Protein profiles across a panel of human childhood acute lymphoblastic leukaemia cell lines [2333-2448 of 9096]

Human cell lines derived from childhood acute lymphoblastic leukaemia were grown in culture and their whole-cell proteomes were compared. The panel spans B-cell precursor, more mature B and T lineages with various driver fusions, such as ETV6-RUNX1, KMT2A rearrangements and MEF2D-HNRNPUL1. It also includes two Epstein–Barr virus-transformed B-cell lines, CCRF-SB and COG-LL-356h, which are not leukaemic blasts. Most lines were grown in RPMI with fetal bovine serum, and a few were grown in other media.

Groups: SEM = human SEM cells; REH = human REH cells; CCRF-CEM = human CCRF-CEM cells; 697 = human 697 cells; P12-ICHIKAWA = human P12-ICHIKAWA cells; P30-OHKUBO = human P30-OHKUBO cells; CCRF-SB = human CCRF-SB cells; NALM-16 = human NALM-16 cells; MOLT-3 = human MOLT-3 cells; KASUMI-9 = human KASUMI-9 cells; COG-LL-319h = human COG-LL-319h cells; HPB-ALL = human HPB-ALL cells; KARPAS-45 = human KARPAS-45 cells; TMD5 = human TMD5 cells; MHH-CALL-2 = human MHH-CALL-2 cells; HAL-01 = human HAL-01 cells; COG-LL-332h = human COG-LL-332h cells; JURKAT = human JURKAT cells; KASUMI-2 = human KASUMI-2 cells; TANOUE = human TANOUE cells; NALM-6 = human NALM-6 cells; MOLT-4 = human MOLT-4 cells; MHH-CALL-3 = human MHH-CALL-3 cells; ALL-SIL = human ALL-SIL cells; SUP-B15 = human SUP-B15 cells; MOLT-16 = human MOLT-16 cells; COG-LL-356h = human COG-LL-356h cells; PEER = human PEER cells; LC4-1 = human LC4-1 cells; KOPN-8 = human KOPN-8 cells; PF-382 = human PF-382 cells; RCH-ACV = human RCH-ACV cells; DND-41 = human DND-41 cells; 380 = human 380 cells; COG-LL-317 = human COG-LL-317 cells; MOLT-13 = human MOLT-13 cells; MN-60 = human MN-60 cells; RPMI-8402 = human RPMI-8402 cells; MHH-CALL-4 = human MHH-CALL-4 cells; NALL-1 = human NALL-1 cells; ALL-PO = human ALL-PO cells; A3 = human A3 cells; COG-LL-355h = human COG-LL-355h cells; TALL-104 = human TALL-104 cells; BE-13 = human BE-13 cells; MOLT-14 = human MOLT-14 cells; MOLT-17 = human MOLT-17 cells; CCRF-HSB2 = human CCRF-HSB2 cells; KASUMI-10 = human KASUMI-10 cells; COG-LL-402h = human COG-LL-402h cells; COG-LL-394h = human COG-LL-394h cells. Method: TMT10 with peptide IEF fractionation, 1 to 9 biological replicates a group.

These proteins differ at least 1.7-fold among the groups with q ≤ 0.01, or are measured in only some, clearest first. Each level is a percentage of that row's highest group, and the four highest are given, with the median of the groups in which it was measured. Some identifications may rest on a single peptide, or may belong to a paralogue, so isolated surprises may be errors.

| symbol | accession | protein name | levels |
| --- | --- | --- | --- |
| ACAP2 | Q15057 | Arf-GAP with coiled-coil, ANK repeat and PH domain-containing protein 2 | COG-LL-355h (100), COG-LL-394h (90), TALL-104 (81), MHH-CALL-4 (70), median of 51 (44) |
| OGN | P20774 | Mimecan | CCRF-CEM (100), HPB-ALL (73), PF-382 (62), A3 (52), median of 51 (16) |
| YBX2 | Q9Y2T7 | Y-box-binding protein 2 | RPMI-8402 (100), P12-ICHIKAWA (35), BE-13 (23), A3 (22), median of 48 (5) |
| NUDT7 | P0C024 | Peroxisomal coenzyme A diphosphatase NUDT7 | COG-LL-394h (100), KOPN-8 (69), KASUMI-10 (56), REH (53), median of 51 (31) |
| SETDB2 | Q96T68 | Histone-lysine N-methyltransferase SETDB2 | COG-LL-355h (100), MN-60 (97), MHH-CALL-4 (97), SUP-B15 (89), median of 51 (43) |
| CNDP2 | Q96KP4 | Cytosolic non-specific dipeptidase | COG-LL-394h (100), KASUMI-10 (92), MN-60 (86), COG-LL-356h (78), median of 51 (50) |
| DENND10 | Q8TCE6 | DENN domain-containing protein 10 | KASUMI-10 (100), DND-41 (90), ALL-SIL (89), PEER (88), median of 51 (48) |
| GSTO1 | P78417 | Glutathione S-transferase omega-1 | NALL-1 (100), COG-LL-394h (100), DND-41 (96), JURKAT (77), median of 51 (60) |
| MMAB | Q96EY8 | Corrinoid adenosyltransferase MMAB | COG-LL-394h (100), KASUMI-10 (99), TMD5 (83), ALL-PO (82), median of 51 (58) |
| PUS3 | Q9BZE2 | tRNA pseudouridine(38/39) synthase | A3 (100), TANOUE (90), JURKAT (83), MN-60 (78), median of 51 (54) |
| SFMBT2 | ENSP00000501299.1 | Scm like with four mbt domains 2 | RCH-ACV (100), KASUMI-2 (99), MHH-CALL-3 (96), REH (95), median of 51 (70) |
| RIN1 | Q13671 | Ras and Rab interactor 1 | SUP-B15 (100), SEM (90), TMD5 (87), COG-LL-402h (81), median of 51 (20) |
| ACAD11 | Q709F0 | Acyl-CoA dehydrogenase family member 11 | CCRF-SB (100), COG-LL-356h (75), TMD5 (37), NALM-16 (36), median of 51 (22) |
| GFOD1 | Q9NXC2 | Glucose-fructose oxidoreductase domain-containing protein 1 | TALL-104 (100), CCRF-SB (68), TMD5 (61), COG-LL-356h (61), median of 51 (34) |
| TENM3 | Q9P273 | Teneurin-3 | TMD5 (100), RCH-ACV (72), LC4-1 (31), SEM (29), median of 35 (9) |
| MZB1 | Q8WU39 | Marginal zone B- and B1-cell-specific protein | COG-LL-394h (100), RPMI-8402 (97), TANOUE (87), KASUMI-9 (84), median of 51 (54) |
| PBXIP1 | Q96AQ6 | Pre-B-cell leukemia transcription factor-interacting protein 1 | MOLT-13 (100), TALL-104 (78), MOLT-14 (76), RPMI-8402 (68), median of 51 (36) |
| TRIM16 | O95361 | Tripartite motif-containing protein 16 | MHH-CALL-3 (100), RPMI-8402 (77), MOLT-3 (62), MOLT-4 (39), median of 48 (9) |
| DHRS1 | Q96LJ7 | Dehydrogenase/reductase SDR family member 1 | COG-LL-355h (100), CCRF-SB (78), BE-13 (77), COG-LL-394h (69), median of 51 (39) |
| KDM5B | Q9UGL1 | Lysine-specific demethylase 5B | COG-LL-402h (100), 697 (100), REH (99), RCH-ACV (96), median of 51 (50) |
| STAM | Q92783 | Signal transducing adapter molecule 1 | MOLT-16 (100), TALL-104 (89), MOLT-14 (86), COG-LL-317 (83), median of 51 (52) |
| PIGA | P37287 | Phosphatidylinositol N-acetylglucosaminyltransferase subunit A | CCRF-SB (100), PEER (100), COG-LL-356h (96), MOLT-17 (91), median of 51 (64) |
| IDUA | P35475 | Alpha-L-iduronidase | TMD5 (100), COG-LL-394h (95), COG-LL-355h (87), KASUMI-10 (78), median of 51 (35) |
| WNK2 | ENSP00000378860.2 | WNK lysine deficient protein kinase 2 | 697 (100), JURKAT (93), KASUMI-2 (69), PF-382 (57), median of 47 (11) |
| ARHGEF18 | ENSP00000352995.5 | Rho/Rac guanine nucleotide exchange factor 18 | REH (100), COG-LL-355h (94), COG-LL-394h (87), 380 (85), median of 51 (47) |
| TMOD2 | Q9NZR1 | Tropomodulin-2 | MOLT-13 (100), PF-382 (97), COG-LL-394h (97), COG-LL-356h (92), median of 51 (49) |
| ZNF704 | Q6ZNC4 | Zinc finger protein 704 | COG-LL-355h (100), 697 (91), COG-LL-394h (91), SUP-B15 (81), median of 44 (35) |
| PM20D2 | Q8IYS1 | Xaa-Arg dipeptidase | NALL-1 (100), ALL-PO (94), COG-LL-394h (89), ALL-SIL (84), median of 51 (52) |
| CIB1 | Q99828 | Calcium and integrin-binding protein 1 | TALL-104 (100), MOLT-14 (93), COG-LL-355h (90), P12-ICHIKAWA (72), median of 51 (42) |
| CERS4 | ENSP00000452910.1 | ceramide synthase 4 | COG-LL-355h (100), REH (60), CCRF-SB (56), COG-LL-356h (44), median of 45 (21) |
| GNA13 | Q14344 | Guanine nucleotide-binding protein subunit alpha-13 | ALL-PO (100), NALL-1 (96), ALL-SIL (74), REH (71), median of 51 (47) |
| ABHD17B | Q5VST6 | Alpha/beta hydrolase domain-containing protein 17B | ALL-PO (100), MOLT-13 (92), COG-LL-355h (92), COG-LL-317 (88), median of 51 (59) |
| SLA2 | Q9H6Q3 | Src-like-adapter 2 | COG-LL-332h (100), TALL-104 (77), BE-13 (74), ALL-SIL (62), median of 47 (16) |
| METTL26 | Q96S19 | Methyltransferase-like 26 | ALL-SIL (100), TALL-104 (92), DND-41 (87), COG-LL-356h (73), median of 51 (57) |
| ALDH5A1 | P51649 | Succinate-semialdehyde dehydrogenase, mitochondrial | MN-60 (100), COG-LL-355h (80), COG-LL-394h (61), KARPAS-45 (59), median of 51 (36) |
| CYRIB | Q9NUQ9 | CYFIP-related Rac1 interactor B | TALL-104 (100), MN-60 (95), MOLT-3 (87), ALL-SIL (69), median of 51 (55) |
| SQLE | Q14534 | Squalene monooxygenase | TANOUE (100), HPB-ALL (98), CCRF-HSB2 (92), MOLT-4 (86), median of 51 (47) |
| CD1D | ENSP00000501010.1 | CD1d molecule | JURKAT (100), COG-LL-317 (71), MOLT-3 (57), PF-382 (42), median of 44 (6) |
| FMNL3 | ENSP00000447479.1 | formin like 3 | SEM (100), SUP-B15 (71), ALL-PO (60), HAL-01 (59), median of 50 (19) |
| ZDHHC3 | Q9NYG2 | Palmitoyltransferase ZDHHC3 | COG-LL-355h (100), MOLT-13 (53), COG-LL-332h (47), P12-ICHIKAWA (47), median of 51 (37) |
| AL034430.2 | ENSP00000497510.1 | novel protein | DND-41 (100), MOLT-4 (86), ALL-SIL (85), P12-ICHIKAWA (81), median of 51 (62) |
| DNAJC24 | Q6P3W2 | DnaJ homolog subfamily C member 24 | JURKAT (100), PF-382 (88), DND-41 (80), A3 (78), median of 51 (56) |
| STK33 | Q9BYT3 | Serine/threonine-protein kinase 33 | MOLT-13 (100), MOLT-14 (86), 380 (83), COG-LL-402h (65), median of 35 (19) |
| ACSL4 | O60488 | Long-chain-fatty-acid--CoA ligase 4 | ALL-PO (100), SEM (88), COG-LL-356h (81), CCRF-SB (76), median of 51 (50) |
| LTBP3 | Q9NS15 | Latent-transforming growth factor beta-binding protein 3 | 697 (100), MOLT-14 (88), RCH-ACV (65), ALL-PO (61), median of 47 (28) |
| CAMSAP3 | Q9P1Y5 | Calmodulin-regulated spectrin-associated protein 3 | MOLT-14 (100), MN-60 (68), KARPAS-45 (62), P12-ICHIKAWA (53), median of 51 (23) |
| SVIP | Q8NHG7 | Small VCP/p97-interacting protein | COG-LL-394h (100), COG-LL-355h (85), SUP-B15 (81), P12-ICHIKAWA (77), median of 51 (53) |
| GOLGA3 | Q08378 | Golgin subfamily A member 3 | KARPAS-45 (100), KASUMI-2 (68), MHH-CALL-4 (65), COG-LL-319h (61), median of 51 (45) |
| PPP2R5B | Q15173 | Serine/threonine-protein phosphatase 2A 56 kDa regulatory subunit beta isoform | TALL-104 (100), COG-LL-332h (60), CCRF-HSB2 (56), PEER (54), median of 51 (28) |
| EIF2AK1 | Q9BQI3 | Eukaryotic translation initiation factor 2-alpha kinase 1 | ALL-PO (100), TANOUE (78), A3 (72), HPB-ALL (62), median of 51 (43) |
| MINDY2 | Q8NBR6 | Ubiquitin carboxyl-terminal hydrolase MINDY-2 | HPB-ALL (100), MOLT-16 (69), MOLT-17 (56), JURKAT (49), median of 51 (30) |
| BCAR1 | P56945 | Breast cancer anti-estrogen resistance protein 1 | HAL-01 (100), COG-LL-356h (95), CCRF-SB (60), COG-LL-402h (31), median of 42 (12) |
| BBC3 | Q9BXH1 | Bcl-2-binding component 3, isoforms 1/2 | 380 (100), TMD5 (76), TALL-104 (76), LC4-1 (74), median of 51 (36) |
| PDIA5 | Q14554 | Protein disulfide-isomerase A5 | ALL-PO (100), PEER (100), TMD5 (84), TANOUE (81), median of 51 (45) |
| MTM1 | Q13496 | Myotubularin | KASUMI-10 (100), TALL-104 (94), 380 (69), COG-LL-394h (66), median of 51 (41) |
| CDC42 | P60953 | Cell division control protein 42 homolog | TALL-104 (100), CCRF-HSB2 (69), ALL-SIL (62), COG-LL-356h (61), median of 51 (51) |
| SLC39A10 | Q9ULF5 | Zinc transporter ZIP10 | REH (100), 697 (94), CCRF-HSB2 (87), NALM-16 (78), median of 51 (51) |
| CBX1 | P83916 | Chromobox protein homolog 1 | COG-LL-402h (100), MOLT-14 (96), MOLT-3 (95), PF-382 (94), median of 51 (68) |
| TRAC | ENSP00000480116.1 | T cell receptor alpha constant | MOLT-16 (100), COG-LL-317 (76), MOLT-17 (70), TALL-104 (70), median of 51 (5) |
| PRDM11 | ENSP00000480626.1 | PR/SET domain 11 | NALM-16 (100), COG-LL-402h (93), COG-LL-355h (73), COG-LL-394h (67), median of 51 (40) |
| PRSS12 | P56730 | Neurotrypsin | SEM (100), KASUMI-2 (28), CCRF-CEM (24), MOLT-16 (24), median of 49 (15) |
| ZNF423 | ENSP00000442321.1 | zinc finger protein 423 | COG-LL-402h (100), COG-LL-319h (75), MHH-CALL-4 (72), MOLT-13 (69), median of 51 (31) |
| USP51 | Q70EK9 | Ubiquitin carboxyl-terminal hydrolase 51 | BE-13 (100), PEER (90), NALM-16 (60), COG-LL-394h (58), median of 36 (31) |
| HPDL | Q96IR7 | 4-hydroxyphenylpyruvate dioxygenase-like protein | TANOUE (100), MOLT-17 (94), COG-LL-356h (90), RCH-ACV (89), median of 51 (47) |
| MFSD10 | Q14728 | Major facilitator superfamily domain-containing protein 10 | ALL-PO (100), TALL-104 (71), KASUMI-10 (70), COG-LL-394h (64), median of 51 (36) |
| CCDC93 | ENSP00000324135.5 | coiled-coil domain containing 93 | TALL-104 (100), DND-41 (99), NALM-16 (92), COG-LL-355h (91), median of 51 (64) |
| C4BPA | P04003 | C4b-binding protein alpha chain | KASUMI-10 (100), 697 (25), ALL-PO (16), KARPAS-45 (15), median of 44 (6) |
| TANGO2 | Q6ICL3 | Transport and Golgi organization protein 2 homolog | TALL-104 (100), COG-LL-394h (61), COG-LL-355h (58), KASUMI-10 (58), median of 51 (33) |
| FGGY | Q96C11 | FGGY carbohydrate kinase domain-containing protein | COG-LL-394h (100), NALM-16 (67), MHH-CALL-4 (66), KASUMI-10 (60), median of 51 (32) |
| ALG13 | Q9NP73 | UDP-N-acetylglucosamine transferase subunit ALG13 | 697 (100), NALM-16 (78), RPMI-8402 (69), MOLT-14 (69), median of 51 (46) |
| VPS41 | P49754 | Vacuolar protein sorting-associated protein 41 homolog | TALL-104 (100), KASUMI-10 (70), ALL-PO (69), COG-LL-402h (64), median of 51 (43) |
| RESF1 | Q9HCM1 | Retroelement silencing factor 1 | KARPAS-45 (100), DND-41 (88), HPB-ALL (70), RPMI-8402 (68), median of 51 (46) |
| HOMER3 | Q9NSC5 | Homer protein homolog 3 | TMD5 (100), RCH-ACV (94), HPB-ALL (88), KASUMI-10 (88), median of 51 (41) |
| KLF3 | P57682 | Krueppel-like factor 3 | HPB-ALL (100), COG-LL-332h (96), MHH-CALL-3 (89), RPMI-8402 (82), median of 51 (42) |
| RIC8B | Q9NVN3 | Chaperone Ric-8B | P12-ICHIKAWA (100), BE-13 (76), CCRF-CEM (76), RPMI-8402 (76), median of 51 (55) |
| SNRK | Q9NRH2 | SNF-related serine/threonine-protein kinase | TALL-104 (100), COG-LL-394h (65), P12-ICHIKAWA (61), COG-LL-317 (61), median of 51 (41) |
| C3orf33 | Q6P1S2 | Protein C3orf33 | RPMI-8402 (100), KARPAS-45 (78), NALM-16 (67), COG-LL-394h (61), median of 48 (41) |
| GRK2 | P25098 | Beta-adrenergic receptor kinase 1 | COG-LL-355h (100), NALL-1 (100), KOPN-8 (85), ALL-PO (82), median of 51 (54) |
| NPRL2 | Q8WTW4 | GATOR1 complex protein NPRL2 | COG-LL-394h (100), MN-60 (85), 380 (80), ALL-PO (78), median of 51 (61) |
| LAIR1 | Q6GTX8 | Leukocyte-associated immunoglobulin-like receptor 1 | TALL-104 (100), P12-ICHIKAWA (92), KASUMI-10 (75), COG-LL-317 (74), median of 51 (45) |
| BIRC6 | Q9NR09 | Dual E2 ubiquitin-conjugating enzyme/E3 ubiquitin-protein ligase BIRC6 | MOLT-16 (100), CCRF-SB (98), NALL-1 (96), MOLT-17 (96), median of 51 (77) |
| NCBP2 | P52298 | Nuclear cap-binding protein subunit 2 | COG-LL-319h (100), 380 (99), HPB-ALL (96), MHH-CALL-3 (96), median of 51 (76) |
| MGST3 | O14880 | Glutathione S-transferase 3, mitochondrial | KASUMI-9 (100), P30-OHKUBO (87), LC4-1 (72), COG-LL-402h (67), median of 51 (37) |
| FAHD1 | Q6P587 | Oxaloacetate tautomerase FAHD1, mitochondrial | TALL-104 (100), COG-LL-355h (82), MHH-CALL-4 (80), MOLT-13 (76), median of 51 (55) |
| SYNGR1 | O43759 | Synaptogyrin-1 | COG-LL-355h (100), COG-LL-394h (94), MHH-CALL-4 (90), NALL-1 (79), median of 51 (27) |
| XPC | Q01831 | DNA repair protein complementing XP-C cells | 380 (100), MN-60 (97), KASUMI-10 (94), TALL-104 (92), median of 51 (50) |
| BEST3 | Q8N1M1 | Bestrophin-3 | P30-OHKUBO (100), LC4-1 (84), HPB-ALL (83), KASUMI-9 (81), median of 33 (9) |
| WDR44 | Q5JSH3 | WD repeat-containing protein 44 | TALL-104 (100), SUP-B15 (76), CCRF-HSB2 (70), KASUMI-10 (67), median of 51 (47) |
| P2RX5 | ENSP00000449495.1 | purinergic receptor P2X 5 | MOLT-16 (100), PEER (47), KARPAS-45 (46), BE-13 (43), median of 47 (12) |
| ELOVL5 | Q9NYP7 | Very long chain fatty acid elongase 5 | HPB-ALL (100), MOLT-4 (77), MOLT-16 (76), COG-LL-332h (73), median of 51 (48) |
| LRRC28 | Q86X40 | Leucine-rich repeat-containing protein 28 | KARPAS-45 (100), ALL-PO (70), CCRF-SB (68), COG-LL-356h (64), median of 51 (39) |
| FLNA | P21333 | Filamin-A | CCRF-HSB2 (100), TALL-104 (78), PEER (75), A3 (74), median of 51 (47) |
| PARD6G | Q9BYG4 | Partitioning defective 6 homolog gamma | HAL-01 (100), 697 (79), PF-382 (72), ALL-PO (67), median of 51 (23) |
| IFT46 | ENSP00000499950.1 | intraflagellar transport 46 | MOLT-14 (100), MOLT-3 (82), RPMI-8402 (82), P12-ICHIKAWA (70), median of 51 (47) |
| UBE2F | Q969M7 | NEDD8-conjugating enzyme UBE2F | TALL-104 (100), MOLT-16 (72), KASUMI-10 (64), TMD5 (58), median of 51 (32) |
| PRKAR1A | P10644 | cAMP-dependent protein kinase type I-alpha regulatory subunit | COG-LL-394h (100), TALL-104 (92), ALL-SIL (84), DND-41 (73), median of 51 (54) |
| RYBP | Q8N488 | RING1 and YY1-binding protein | KOPN-8 (100), KASUMI-10 (55), TMD5 (40), RPMI-8402 (39), median of 51 (22) |
| MEGF9 | Q9H1U4 | Multiple epidermal growth factor-like domains protein 9 | COG-LL-317 (100), ALL-SIL (94), TALL-104 (90), COG-LL-332h (88), median of 51 (45) |
| SRPRA | P08240 | Signal recognition particle receptor subunit alpha | ALL-PO (100), CCRF-SB (89), COG-LL-356h (87), SEM (83), median of 51 (57) |
| CBX2 | Q14781 | Chromobox protein homolog 2 | NALL-1 (100), 697 (93), COG-LL-402h (86), KASUMI-9 (86), median of 51 (54) |
| ID1 | P41134 | DNA-binding protein inhibitor ID-1 | KARPAS-45 (100), A3 (65), TANOUE (63), ALL-SIL (37), median of 50 (11) |
| WIPF1 | O43516 | WAS/WASL-interacting protein family member 1 | TALL-104 (100), NALL-1 (76), CCRF-HSB2 (65), COG-LL-355h (62), median of 51 (49) |
| AKR1B1 | P15121 | Aldo-keto reductase family 1 member B1 | KASUMI-2 (100), COG-LL-402h (86), SEM (84), 697 (81), median of 51 (53) |
| COMT | P21964 | Catechol O-methyltransferase | COG-LL-394h (100), COG-LL-355h (93), SEM (86), ALL-PO (86), median of 51 (53) |
| MAP4K5 | Q9Y4K4 | Mitogen-activated protein kinase kinase kinase kinase 5 | CCRF-HSB2 (100), MOLT-16 (86), CCRF-CEM (82), TALL-104 (78), median of 51 (56) |
| GFI1 | Q99684 | Zinc finger protein Gfi-1 | CCRF-HSB2 (100), KARPAS-45 (94), RPMI-8402 (88), MHH-CALL-2 (88), median of 51 (57) |
| THEM6 | Q8WUY1 | Protein THEM6 | COG-LL-394h (100), 697 (92), SUP-B15 (89), TANOUE (88), median of 51 (54) |
| LIN7C | Q9NUP9 | Protein lin-7 homolog C | 697 (100), KOPN-8 (92), TANOUE (89), COG-LL-402h (85), median of 51 (56) |
| ZNF512 | ENSP00000369040.1 | zinc finger protein 512 | COG-LL-319h (100), COG-LL-402h (98), REH (92), COG-LL-355h (91), median of 51 (65) |
| SOCS6 | O14544 | Suppressor of cytokine signaling 6 | 697 (100), NALM-16 (90), MOLT-14 (87), RCH-ACV (85), median of 51 (50) |
| FAM50A | Q14320 | Protein FAM50A | PEER (100), BE-13 (91), NALM-16 (89), TALL-104 (87), median of 51 (64) |
| ADI1 | Q9BV57 | Acireductone dioxygenase | P30-OHKUBO (100), SUP-B15 (90), KASUMI-2 (89), COG-LL-402h (86), median of 51 (54) |
| GATM | P50440 | Glycine amidinotransferase, mitochondrial | MHH-CALL-3 (100), COG-LL-356h (85), COG-LL-402h (84), NALM-16 (67), median of 51 (14) |
| TIAM1 | Q13009 | Rho guanine nucleotide exchange factor TIAM1 | TALL-104 (100), CCRF-HSB2 (82), COG-LL-332h (71), MOLT-13 (57), median of 51 (39) |
| HS6ST1 | O60243 | Heparan-sulfate 6-O-sulfotransferase 1 | BE-13 (100), PEER (90), MOLT-13 (83), ALL-SIL (78), median of 51 (22) |
| SLC6A9 | ENSP00000434460.1 | solute carrier family 6 member 9 | SUP-B15 (100), NALM-6 (87), LC4-1 (72), MHH-CALL-3 (63), median of 51 (34) |